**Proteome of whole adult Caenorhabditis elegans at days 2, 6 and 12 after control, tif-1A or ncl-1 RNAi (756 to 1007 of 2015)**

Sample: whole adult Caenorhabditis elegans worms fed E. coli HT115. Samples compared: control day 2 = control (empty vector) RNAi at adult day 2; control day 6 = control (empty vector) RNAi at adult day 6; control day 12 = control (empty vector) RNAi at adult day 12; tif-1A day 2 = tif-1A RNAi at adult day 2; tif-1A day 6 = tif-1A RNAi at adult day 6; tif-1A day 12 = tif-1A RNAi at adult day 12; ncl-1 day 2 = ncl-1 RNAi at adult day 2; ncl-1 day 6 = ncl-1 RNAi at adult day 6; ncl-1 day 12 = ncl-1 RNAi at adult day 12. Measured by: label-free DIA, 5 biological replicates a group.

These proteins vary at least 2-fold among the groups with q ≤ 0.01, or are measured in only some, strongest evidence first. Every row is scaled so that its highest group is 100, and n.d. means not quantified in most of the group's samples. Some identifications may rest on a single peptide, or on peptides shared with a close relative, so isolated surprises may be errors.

Gene	Accession	Description	control day 2	control day 6	control day 12	tif-1A day 2	tif-1A day 6	tif-1A day 12	ncl-1 day 2	ncl-1 day 6	ncl-1 day 12
B0507.2	Q22885	BRO1 domain-containing protein BROX homolog	39	48	77	53	76	100	34	41	85
lec-6	Q9N384	Galectin	51	100	53	29	53	29	36	75	34
dao-5	Q9XVS4	Nucleolar protein dao-5	81	50	38	55	45	33	100	84	76
pnc-1	A7WK39	Pyrazinamidase and NiCotinamidase	100	58	36	73	65	47	78	56	41
pah-1	P90925	Phenylalanine-4-hydroxylase	76	100	40	47	81	50	38	52	31
pde-12	O18005	PhosphoDiEsterase	17	n.d.	55	49	61	100	24	16	40
cdd-2	Q20628	CytiDine Deaminase	98	100	60	95	95	57	77	81	50
C01B10.3	Q17543	Endonuclease/exonuclease/phosphatase family protein	46	71	85	42	65	91	36	65	100
R04B3.2	Q21697	Putative N(4)-(beta-N-acetylglucosaminyl)-L-asparaginase	34	49	88	33	56	100	40	51	84
C36B1.13	Q58A97	Transmembrane protein	100	63	35	81	52	35	94	78	38
igcm-3	A7LPD6	ImmunoGlobulin-like Cell adhesion Molecule family	27	16	93	30	42	53	77	37	100
anc-1	Q9N4M4	Nuclear anchorage protein 1	49	63	76	60	75	100	46	55	71
CELE_D1022.4	Q18926	Dienelactone hydrolase domain-containing protein	100	95	49	80	93	53	82	79	36
retr-1	P34431	Retrotransposon-like protein 1	95	66	42	100	69	34	91	71	52
CELE_T07D3.9	H2L0J4	HotDog ACOT-type domain-containing protein	47	100	63	37	37	34	33	56	44
cdr-4	G5EDZ7	CaDmium Responsive	44	100	60	34	67	54	24	44	57
lec-4	Q18625	Galectin	46	78	92	55	88	100	36	64	86
ekl-6	Q22528	RTP1_C1 domain-containing protein	73	100	52	71	83	45	70	96	47
trap-1	Q95XT5	TRanslocon-Associated Protein	100	75	43	60	48	35	74	75	36
C18H7.11	Q4R118	CUB_2 domain-containing protein	24	77	100	32	46	74	24	55	72
cogc-5	P91151	Conserved Oligomeric Golgi (COG) Component	26	70	100	21	29	61	28	58	89
CELE_Y22D7AL.10	Q965Q1	10 kDa heat shock protein, mitochondrial	88	85	73	84	58	46	96	100	94
CELE_Y16B4A.2	K8ESM2	Carboxypeptidase	100	52	60	59	36	34	77	50	55
CELE_T05A7.1	Q22207	Uncharacterized protein	39	82	95	58	80	92	43	69	100
arrd-7	Q9XXI4	ARRestin Domain protein	9	100	13	7	9	4	6	97	n.d.
strl-1	O17883	Steroidogenic acute regulatory-like protein 1	57	89	79	62	100	97	44	65	71
acdh-12	Q19057	Acyl CoA DeHydrogenase	77	100	88	54	54	46	82	90	81
rpl-23A.2	Q20647	Large ribosomal subunit protein uL23B	100	71	52	68	42	29	92	73	62
dnj-15	Q21324	DNaJ domain (Prokaryotic heat shock protein)	n.d.	100	n.d.	6	8	46	4	5	n.d.
CELE_F19C7.1	Q19591	Secreted protein	62	76	100	34	40	70	55	71	83
tag-147	Q21854	BTB domain-containing protein	89	85	48	73	100	48	64	76	33
gst-38	O45451	Glutathione S-Transferase	41	23	50	87	100	20	12	7	37
CELE_F20D6.5	Q19647	CHK kinase-like domain-containing protein	100	56	n.d.	86	55	19	73	61	n.d.
CELE_F57B10.8	O44734	Activator of basal transcription 1	53	34	15	61	48	42	100	72	97
CELE_F48C1.9	Q8MPU7	FIP (Fungus-Induced Protein) Related	n.d.	26	72	n.d.	17	52	n.d.	16	100
CELE_K09E2.3	Q21392	DUF1513 domain-containing protein	100	84	63	94	98	82	84	69	45
comt-5	Q8WTM3	Catechol-O-MethylTransferase family	29	70	72	21	46	44	57	100	85
pdi-2	Q17770	Protein disulfide-isomerase 2	100	78	47	76	66	44	86	88	42
csr-1	H2KZD5	Chromosome-Segregation and RNAi deficient	100	74	46	74	60	49	76	70	48
C05D12.2	Q17657	EGF-like domain-containing protein	20	45	94	37	87	100	24	23	87
Y37E11AM.3	Q8WTM5	Uncharacterized protein	73	47	38	65	58	48	100	81	87
ptc-1	Q09614	Protein patched homolog 1	57	100	88	60	50	56	43	81	70
gba-3	G5ECR8	Putative glucosylceramidase 3	30	48	85	42	55	95	27	55	100
hacd-1	O44608	Hydroxy-Acyl-CoA Dehydrogenase	18	55	100	15	22	28	20	62	78
CELE_M153.1	Q21544	Pyrroline-5-carboxylate reductase	99	71	41	92	73	50	100	58	39
rpl-23	P48158	Large ribosomal subunit protein uL14	100	61	49	74	47	33	91	73	52
rplp-2.1	O01504	Large ribosomal subunit protein P2	100	71	60	84	59	44	92	79	66
rpl-21	P34334	Large ribosomal subunit protein eL21	100	68	42	67	43	31	86	73	48
sqd-1	Q8MXR6	Homologous to Drosophila SQD (Squid) protein	79	60	41	74	50	38	100	91	56
CELE_R13H4.2	A5Z2W3	Uncharacterized protein	55	72	100	62	80	85	38	50	99
ech-6	P34559	Probable enoyl-CoA hydratase, mitochondrial	77	100	54	54	70	47	53	58	39
clec-1	Q22966	C-type LECtin	64	62	24	83	100	38	27	40	29
CELE_K03E5.2	O61848	CaLponIn-liKe proteins	41	45	65	55	63	100	34	39	60
let-630	Q9N584	Small ribosomal subunit protein mS39	76	62	50	71	57	51	100	79	62
cct-6	P46550	T-complex protein 1 subunit zeta	100	68	55	86	59	47	99	76	58
C23H4.3	Q93254	Carboxylesterase type B domain-containing protein	33	55	100	8	34	56	35	46	61
CELE_M05B5.4	Q21515	PhosphoLipase A2 Group	41	51	81	40	56	81	60	71	100
far-8	Q21152	Fatty Acid/Retinol binding protein	41	63	81	48	60	83	36	77	100
dhp-1	Q21773	Dihydropyrimidinase 1	53	72	40	70	100	57	36	64	31
CELE_ZC247.1	G5EBP5	63 kDa sperm flagellar membrane protein	43	49	76	52	58	100	47	56	83
mei-1	P34808	Meiotic spindle formation protein mei-1	85	100	79	59	49	39	74	84	56
CELE_T12G3.4	Q22437	Strictosidine synthase conserved region domain-containing protein	47	62	72	54	73	100	51	54	63
CELE_K09C4.5	Q21381	Major facilitator superfamily (MFS) profile domain-containing protein	48	52	48	72	100	77	29	26	n.d.
inx-16	O61787	Innexin-16	55	69	100	42	49	75	55	63	93
CELE_Y71H2AM.13	Q9BL43	Carboxylesterase type B domain-containing protein	51	100	56	51	89	57	36	58	38
C18B2.4	Q18075	GRAM domain-containing protein	56	81	60	69	100	81	36	55	64
swsn-9	A5JYT2	SWI/SNF nucleosome remodeling complex component	43	29	100	55	53	66	79	44	95
fkb-5	P91180	Peptidyl-prolyl cis-trans isomerase	68	57	29	73	65	33	65	100	46
CELE_ZK185.5	Q3V5H6	Cation efflux protein cytoplasmic domain-containing protein	58	97	94	43	100	89	33	66	81
CELE_ZC410.5	P91844	Transmembrane protein	40	100	60	45	75	75	37	63	59
C26G2.2	Q9U3P1	Uncharacterized protein	39	39	64	51	79	100	37	34	60
cuc-1	G5EE41	CU (Copper) Chaperonin	100	82	47	53	56	46	77	50	33
ttr-42	A2V8C3	TransThyretin-Related family domain	79	24	30	94	61	75	100	52	59
daf-22	G5EDP2	Non-specific lipid-transfer protein-like 2	100	90	52	81	85	51	81	86	43
C26F1.3	Q18232	Uncharacterized protein C26F1.3	86	61	45	57	44	24	100	92	86
exos-7	G5EDS8	EXOSome (Multiexonuclease complex) component	61	40	42	71	64	56	100	80	74
CELE_F35E12.5	O02357	CUB-like domain-containing protein	12	n.d.	93	12	22	100	4	27	99
cas-1	Q95YA9	Adenylyl cyclase-associated protein	41	59	75	54	74	100	44	58	80
ost-1	P34714	SPARC	69	70	32	91	72	38	93	100	44
ahcy-1	P27604	Adenosylhomocysteinase	99	92	46	71	80	52	77	100	46
far-5	Q19480	Fatty Acid/Retinol binding protein	49	75	91	40	63	100	46	70	78
C44E4.4	O01806	Lupus La protein	77	53	48	91	78	56	100	76	77
rps-25	P52821	Small ribosomal subunit protein eS25	100	69	54	74	43	35	93	82	60
hsp-75	Q2L6Y6	Heat Shock Protein	76	73	62	72	56	49	100	83	72
gfat-1	Q19130	Glutamine-Fructose 6-phosphate AminoTransferase homolog	59	99	70	41	55	47	50	100	53
acbp-1	O01805	Acyl-CoA-binding protein homolog 1	100	85	40	73	64	39	74	79	35
rfc-4	P53016	Replication factor C subunit 4	47	62	100	47	42	57	50	54	89
CELE_Y53F4B.18	Q9NAB7	Amidase domain-containing protein	42	72	100	37	50	58	45	65	79
zen-4	G5EG83	Kinesin-like protein	40	35	100	39	48	77	44	42	80
ccar-1	A0A0S4XR43	CCAR1 homolog	36	55	100	34	34	49	39	45	83
trm-1	Q23270	tRNA (guanine(26)-N(2))-dimethyltransferase	54	41	48	60	60	58	91	76	100
prmt-1	Q9U2X0	Protein arginine N-methyltransferase 1	90	58	49	77	52	45	100	84	62
snet-1	Q11099	Protein snet-1	45	49	96	72	78	100	37	46	83
aqp-2	Q17571	AQuaPorin or aquaglyceroporin related	39	28	65	58	58	100	64	26	82
mrpl-44	P34384	Large ribosomal subunit protein mL44	75	66	50	76	60	48	100	86	61
CELE_F20D1.3	Q93535	Protein Skeletor	50	83	92	50	84	96	43	65	100
sec-61.G	Q19967	Protein transport protein Sec61 subunit gamma	100	74	52	68	55	50	80	65	39
C38D4.4	Q18509	HTH OST-type domain-containing protein	100	74	18	98	87	81	83	73	52
CELE_Y49G5A.1	Q9UAZ2	BPTI/Kunitz inhibitor domain-containing protein	70	79	43	63	100	97	30	26	21
ctsa-3.1	P52716	Serine carboxypeptidase ctsa-3.1	100	36	56	94	41	29	77	40	34
zmp-4	Q23227	Zinc MetalloProtease	49	67	100	47	80	78	39	54	96
pie-1	Q94131	Pharynx and intestine in excess protein 1	87	100	74	75	43	28	65	74	n.d.
cyn-10	P52017	Peptidyl-prolyl cis-trans isomerase 10	97	44	21	94	67	50	100	66	27
top-2	Q23670	DNA topoisomerase 2 top-2	55	41	86	62	52	65	91	54	100
pho-11	Q09451	Putative acid phosphatase 11	63	70	100	29	27	28	49	47	51
F09G2.8	O17405	Probable phospholipase D F09G2.8	37	41	82	50	60	100	65	45	84
R12E2.11	O61790	Orotate phosphoribosyltransferase	94	85	55	66	67	47	91	100	51
hyl-2	Q7Z139	Ceramide synthase hyl-2	23	78	28	75	100	98	63	65	14
CELE_T28F4.5	Q22850	Mammalian cell Death Associated Protein related	48	70	85	33	38	65	89	92	100
nep-1	Q18673	Neprilysin-1	25	46	82	39	49	100	49	34	79
CELE_Y51F10.11	Q4W5H0	Uncharacterized protein	55	67	100	45	62	85	56	63	96
cec-2	O44139	C.Elegans Chromodomain protein	58	47	46	61	53	34	81	78	100
CELE_Y82E9BR.19	Q3V5I5	F-box domain-containing protein	100	75	41	69	62	38	87	72	42
CELE_ZK813.2	Q23605	Neuropeptide-Like Protein	13	64	98	33	61	100	15	74	90
CELE_ZK596.1	Q23545	SXP/RAL-2 family protein Ani s 5-like cation-binding domain-containing protein	n.d.	20	45	n.d.	65	100	n.d.	16	42
CELE_W09G12.7	O45198	EF-hand domain-containing protein	n.d.	29	72	14	40	100	19	35	91
cct-1	P41988	T-complex protein 1 subunit alpha	92	68	58	83	60	49	100	85	61
C15B12.8	Q8WSW2	sarcosine oxidasee (formaldehyde-forming)	22	63	100	n.d.	30	56	n.d.	n.d.	41
skr-4	Q9U1Y9	SKp1 Related (Ubiquitin ligase complex component)	38	100	40	30	50	37	31	70	33
his-71/his-72	Q10453	Histone H3.3 type 1	42	23	85	56	54	86	100	24	81
aldo-2	P46563	Fructose-bisphosphate aldolase 2	94	100	62	77	70	48	71	88	49
lsy-22	A7LPI4	STI1 domain-containing protein	24	38	96	39	33	51	51	51	100
clik-2	Q09936	Calponin-like protein clik-2	73	47	44	100	64	68	71	44	39
CELE_ZK185.3	O44195	Glycine N-acyltransferase-like protein	74	93	42	69	100	59	56	84	33
CELE_F10A3.17	A7LPJ5	DUF38 domain-containing protein	73	100	52	49	77	60	39	62	35
mua-6	O02365	Intermediate filament protein ifa-2	46	60	82	40	48	61	50	67	100
C50D2.7	Q86S40	Probable ADP-dependent glucokinase	58	98	99	57	91	100	40	73	93
spp-11	Q10018	Saposin-like protein 11	100	53	42	88	42	19	94	86	65
rpl-14	Q9XVE9	Ribosomal Protein, Large subunit	100	69	48	67	41	29	89	77	53
CELE_M106.8	B1Q251	MARVEL domain-containing protein	31	35	53	33	43	100	42	36	69
acox-1.5	P34355	Probable acyl-coenzyme A oxidase acox-1.5	73	100	47	62	84	49	35	65	22
CELE_Y48G8AL.5	Q9BL15	tRNA (cytosine(34)-C(5))-methyltransferase	72	47	44	76	70	56	100	78	73
abcf-2	G5EFG4	ABC transporter, class F	100	70	49	88	77	56	100	86	55
mex-5	Q9XUB2	Zinc finger protein mex-5	96	100	63	70	44	41	67	90	42
clec-50	Q9XUL7	C-type LECtin	58	46	75	65	69	100	47	38	59
C40H1.7	Q9BIA1	Uncharacterized protein	10	62	73	25	41	100	24	74	99
CELE_H17B01.2	O61209	Collagen alpha-5(IV) chain	21	40	56	34	55	91	26	37	100
acox-1.1	O62140	Acyl-coenzyme A oxidase acox-1.1	100	77	49	89	83	62	76	57	41
ari-1.1	O01965	E3 ubiquitin-protein ligase ari-1.1	41	70	99	71	87	86	29	55	100
lem-2	Q9XTB5	LEM protein 2	37	38	91	52	67	100	55	38	79
ptps-1	O02058	Putative 6-pyruvoyl tetrahydrobiopterin synthase	74	100	44	45	72	53	49	66	33
cct-2	P47207	T-complex protein 1 subunit beta	99	68	61	91	62	49	100	84	61
CELE_M79.2	G5EE59	Phospholipid/glycerol acyltransferase domain-containing protein	100	60	34	41	52	31	71	52	33
CELE_D1086.11	C6KRN4	DUF19 domain-containing protein	35	51	77	35	38	74	27	73	100
del-6	Q8MPW0	DEgenerin Like	100	88	41	81	69	32	98	98	49
CELE_T04A11.1	G5EG50	Phenazine biosynthesis-like domain-containing protein	58	53	47	100	89	57	47	52	42
C53A5.17	A8WHT1	tRNA (guanine(37)-N(1))-methyltransferase	58	49	n.d.	73	67	57	100	81	98
dhs-3	A5JYX5	Protein dhs-3	53	100	68	31	49	37	38	69	41
acs-21	O16481	Fatty Acid CoA Synthetase family	44	64	75	47	76	100	45	66	79
gpx-3	Q95003	Glutathione peroxidase 3	n.d.	24	56	39	35	100	n.d.	n.d.	n.d.
msra-1	O02089	Methionine Sulfoxide Reductase A	79	100	44	60	74	45	42	62	33
rpb-8	Q19826	Probable DNA-directed RNA polymerases I, II, and III subunit RPABC3	84	57	42	64	56	43	100	78	70
alh-8	P52713	Probable methylmalonate-semialdehyde/malonate-semialdehyde dehydrogenase [acylating], mitochondrial	69	100	67	52	62	47	56	72	45
ttr-6	O17345	TransThyretin-Related family domain	26	56	81	32	74	100	21	37	67
CELE_R02F2.7	Q21649	Myb-binding protein 1A-like protein	51	36	39	56	53	42	100	70	83
rps-27A	P37165	Ubiquitin-like protein 1-ribosomal protein eS31 fusion protein	100	76	62	63	44	36	80	75	61
wht-3	A0A131MBH6	WHiTe (Drosophila) related ABC transporter	n.d.	48	n.d.	n.d.	12	29	n.d.	29	100
C27A7.6	G5ED11	MFS domain-containing protein	37	59	100	46	63	97	37	47	99
lim-8	Q8MNT0	LIM domain family	40	34	69	57	54	100	41	36	60
bcmo-2	Q9TXT9	Beta-Carotene 15,15'-MonoOxygenase	51	100	60	50	92	68	32	65	46
bgal-1	Q27526	Beta-galactosidase	41	60	90	48	57	100	40	56	88
mrps-15	Q9NAP9	Small ribosomal subunit protein uS15m	75	57	52	76	55	49	100	80	67
agt-1	Q2HQK2	AlkylGuanine DNA alkylTransferase	87	65	53	100	77	43	78	69	48
lys-2	O62416	Lysozyme-like protein 2	68	85	50	77	100	33	36	75	35
CELE_F25E2.2	G4SF79	Abnormal cell migration protein 18-like fibronectin type I domain-containing protein	33	49	80	28	64	100	32	50	82
vha-5	G5EEK9	V-type proton ATPase 116 kDa subunit a 2	58	65	73	78	84	100	45	47	61
CELE_T25C12.3	G5ECR0	C-type LECtin	62	77	100	38	40	55	60	70	99
rps-14	P48150	Small ribosomal subunit protein uS11	100	80	62	71	46	31	87	84	60
aagr-4	O17352	Acid Alpha Glucosidase Relate	77	41	21	100	55	18	58	39	36
znf-706	G5EDA6	Nx	100	100	77	96	73	45	97	100	76
hpo-19	O16521	NADH-cytochrome b5 reductase	97	100	61	69	79	57	66	76	44
C14F11.4	B3WFT8	AIP3 domain-containing protein	70	55	65	89	80	100	60	43	47
CELE_K07C11.4	Q21266	Carboxylic ester hydrolase	78	69	32	82	100	39	48	57	22
acox-3	Q20992	Acyl-coenzyme A oxidase acox-3	39	63	77	35	52	100	47	59	69
lon-8	G5EGH7	Protein lon-8	71	30	n.d.	100	36	15	80	20	17
mrps-9	P34388	Small ribosomal subunit protein uS9m	74	64	49	85	65	55	100	83	64
unc-45	G5EG62	UNC-45	81	70	55	75	63	47	100	92	66
sucl-2	O02642	SUCcinyl-CoA Ligase, alpha subunit	97	84	70	85	68	50	100	84	72
pps-1	A0A061AE05	Bifunctional 3'-phosphoadenosine 5'-phosphosulfate synthase pps-1	100	73	51	79	65	42	69	60	38
egg-3	Q20402	Protein tyrosine phosphatase-like protein egg-3	89	100	54	82	86	70	58	80	24
fah-1	Q94272	Fumarylacetoacetase	100	95	50	79	93	50	74	90	45
CELE_D1086.3	O17725	T20D4.11-like domain-containing protein	61	100	66	22	70	62	42	71	48
CELE_Y34B4A.9	Q95Y28	DUF19 domain-containing protein	60	66	100	34	33	51	57	66	83
rpl-32	B7WN95	Ribosomal Protein, Large subunit	100	79	52	61	40	28	90	84	57
CELE_Y44E3A.6	Q8ITV6	FHA domain-containing protein	17	91	100	16	24	60	22	64	97
CELE_F14H3.6	O45367	Non-structural maintenance of chromosomes element 4	31	20	85	33	51	100	41	29	65
C01G10.9	Q93169	Methylthioribose-1-phosphate isomerase	100	84	37	73	83	41	78	62	39
nxt-1	Q9U757	NTF2-related export protein	54	47	51	77	99	100	66	56	68
C25E10.8	Q18157	TIL domain-containing protein	n.d.	32	100	n.d.	23	77	n.d.	18	70
tni-4	O44572	Troponin I 4	87	51	49	100	64	62	81	46	41
F52B11.2	Q9XUE6	Probable phosphomannomutase	100	78	51	83	68	50	93	74	43
cgr-1	Q22824	CRAL/TRIO and GOLD domain suppressor of activated Ras	100	91	37	75	73	46	87	88	35
mec-7	P12456	Tubulin beta-1 chain	48	51	69	64	71	100	48	44	58
CELE_H06I04.6	C7GIK1	CX domain-containing protein	41	66	91	42	56	100	40	62	85
ssp-35	Q20815	Sperm Specific family, class P	69	86	19	100	43	17	59	27	24
pyr-1	Q18990	Multifunctional protein pyr-1	82	46	47	100	85	53	62	50	53
CELE_T25G3.3	Q22792	60S ribosomal export protein NMD3	40	59	62	53	62	58	68	100	97
pvf-1	Q9N413	PDGF/VEGF growth factor related	8	8	13	6	9	100	7	9	20
dhs-2	O01758	DeHydrogenases, Short chain	42	100	64	25	31	30	38	76	40
CELE_T16G1.7	Q9U368	CHK kinase-like domain-containing protein	27	42	100	23	36	64	33	48	64
ifd-2	Q19782	Intermediate filament protein ifd-2	44	49	100	47	54	100	45	50	89
CELE_F41B4.3	Q966J4	Proteobacterial sortase system OmpA family protein	n.d.	n.d.	n.d.	21	35	100	n.d.	n.d.	n.d.
CELE_Y7A9A.1	O18256	Gamma-glutamyltranspeptidase 1	46	44	51	48	77	100	28	34	56
C06H5.6	G5EDA7	Major facilitator superfamily (MFS) profile domain-containing protein	78	95	46	69	100	42	90	90	47
CELE_E01G4.6	G5EDV0	CPG4 domain-containing protein	25	70	83	30	42	35	24	66	100
rop-1	Q27274	RNA-binding protein RO60	53	63	54	65	100	77	46	54	49
CELE_W04E12.7	G5EE34	Nucleoside-diphosphate kinase	82	62	39	100	100	72	54	52	47
rnr-2	P42170	Ribonucleoside-diphosphate reductase small chain	58	33	100	60	51	67	65	39	87
C44E12.1	Q18621	Peptidase M20 dimerisation domain-containing protein	77	78	29	100	90	47	71	77	17
CELE_Y6D1A.1	Q9U1S8	Ribonuclease H	72	7	7	100	92	58	90	10	7
ugt-22	Q9U3Q6	UDP-glucuronosyltransferase	63	100	55	36	57	42	47	61	22
eif-6	O62106	Eukaryotic translation initiation factor 6	67	55	48	64	61	50	100	100	95
gst-20	G5EC71	Glutathione S-Transferase	86	58	28	84	100	57	92	53	20
CELE_F31D4.2	O45417	Sugar phosphate phosphatase	44	78	100	38	49	70	44	65	92
ufl-1	Q17750	E3 UFM1-protein ligase 1 homolog	100	74	43	86	100	97	86	64	48
C30G12.2	Q09486	DeHydrogenases, Short chain	19	84	100	24	22	20	24	94	37
lin-41	Q9U489	Protein lin-41	86	100	47	76	52	45	70	82	43
icd-1	Q18885	Transcription factor BTF3 homolog	100	73	56	80	55	44	95	74	62
dgn-1	Q22629	DystroGlycaN	47	56	86	57	62	89	61	58	100
C49F5.7	O17685	Acyl carrier protein	61	65	63	87	100	93	65	59	44
cysl-1	Q93244	Cysteine synthase 1	75	63	52	100	84	55	76	55	49
gld-1	Q17339	Female germline-specific tumor suppressor gld-1	100	79	43	86	76	53	76	74	58
emb-9	P17139	Collagen alpha-1(IV) chain	42	51	81	62	70	100	49	55	78
CELE_H24K24.4	Q9N5L0	tRNA (uracil(54)-C(5))-methyltransferase	59	50	50	68	70	65	100	86	86
rom-1	Q19821	Rhomboid-related protein 1	48	63	87	71	95	96	54	54	100
inos-1	G5ED01	INOsitol-3-phosphate Synthase	89	86	57	82	100	73	70	71	47
C34C12.8	Q18421	GrpE protein homolog, mitochondrial	85	71	51	84	62	48	100	84	71
lgg-2	Q23536	Protein lgg-2	37	68	57	46	86	100	34	49	67
CELE_F29B9.8	Q9GYI7	Serpentine Receptor, class T	47	55	69	45	75	100	46	50	70
lmn-1	Q21443	Lamin-1	12	25	100	15	14	16	14	11	19
npp-9	Q21021	Nuclear Pore complex Protein	73	50	62	98	100	96	69	55	67
CELE_H35B03.2	V6CJB4	Ribonuclease P protein subunit p30	58	32	34	61	58	59	85	77	100
idha-1	Q93714	Probable isocitrate dehydrogenase [NAD] subunit alpha, mitochondrial	100	62	63	71	50	34	75	69	59
ttr-26	Q9XXR5	TransThyretin-Related family domain	12	31	60	30	54	90	25	42	100
srp-2	O17365	Serpin domain-containing protein	67	95	100	42	74	93	56	95	84
CELE_F11C1.5	Q19346	VWFA domain-containing protein	80	100	64	56	67	46	64	74	54
CELE_K11B4.1	G5ECC9	Ig-like domain-containing protein	83	58	46	83	58	46	100	79	59
lact-4	Q21523	Beta-LACTamase domain containing	45	88	72	50	100	95	52	77	59
CELE_T20D3.6	O01257	HIG1 domain-containing protein	89	66	26	100	83	27	96	73	33
CELE_F25E5.8	H2KYV5	S39A8 protein	8	17	26	19	55	100	n.d.	23	22
sph-1	O44511	SynaptoPHysin	38	72	84	43	69	100	34	52	64
zhit-3	Q23644	Zinc finger, HIT-type	36	25	22	30	29	20	100	71	59
rps-2	P51403	Small ribosomal subunit protein uS5	100	78	58	78	50	34	100	86	61
far-1	P34382	Fatty-acid and retinol-binding protein 1	40	51	70	41	69	100	39	54	73
ctl-1	O61235	Catalase-2	59	100	89	44	63	74	58	84	72
eat-16	O17589	Regulator of G-protein signaling 7	40	54	76	72	78	100	49	52	80
pges-2	Q21925	ProstaGlandin E Synthase homolog	74	65	50	78	59	35	100	90	50
ttr-7	Q7YZH4	TransThyretin-Related family domain	39	45	66	34	56	57	52	59	100
CELE_ZK228.3	O46009	YitH/HolE acetyltransferase (GNAT) domain-containing protein	55	100	56	35	66	39	43	67	34
lron-8	Q86S81	ELRR (Extracellular Leucine-Rich Repeat) ONly	96	88	36	100	91	59	98	96	78
dohh-1	Q17949	Deoxyhypusine hydroxylase	65	59	43	85	89	83	93	100	76
zyx-1	Q9U3F4	Zyxin	69	50	60	100	82	84	63	41	46